Hindbrain metabolites of wild-type and twitcher (Galc-deficient) mice at postnatal days 15 and 22, GC-MS

The twitcher mouse lacks functional galactosylceramidase (Galc), a lysosomal enzyme that degrades galactosylceramide and psychosine, and models Krabbe disease, a fatal demyelinating disorder. Whole hindbrains from twitcher and wild-type C57BL/6N mice were profiled by gas chromatography–mass spectrometry at day 15, before disease signs, and at day 22, when early signs have appeared. This window coincides with rapid myelination in the hindbrain.

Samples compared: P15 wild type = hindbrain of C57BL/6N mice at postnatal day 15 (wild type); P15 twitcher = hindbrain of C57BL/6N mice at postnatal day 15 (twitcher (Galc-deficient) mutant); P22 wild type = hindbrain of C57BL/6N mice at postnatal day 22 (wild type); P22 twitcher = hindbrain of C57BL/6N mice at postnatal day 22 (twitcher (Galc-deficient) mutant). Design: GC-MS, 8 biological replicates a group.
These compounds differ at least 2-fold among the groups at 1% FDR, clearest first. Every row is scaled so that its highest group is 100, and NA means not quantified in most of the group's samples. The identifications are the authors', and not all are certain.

metabolite,P15 wild type,P15 twitcher,P22 wild type,P22 twitcher
Desmosterol,99,100,24,30
trans-4-Hydroxyproline,93,100,35,35
2-Aminoadipic acid,30,29,96,100
Putrescine,73,83,32,100
Glycerophosphoethanolamine,28,22,100,81
2-Hydroxybutyric acid,97,100,46,49
3-Hydroxybutyric acid,78,100,35,45
Phosphoserine,87,27,100,87
Cysteinylglycine,61,30,100,92
Maltotriose,100,89,40,42
Uric acid,46,54,48,100

Desmosterol falls sharply between day 15 and day 22 in both genotypes, consistent with the developmental shift in brain cholesterol synthesis during myelination, whereas 2-aminoadipic acid and glycerophosphoethanolamine rise with age. Putrescine and uric acid are highest in day-22 twitchers, in line with inflammation and altered purine metabolism after disease onset.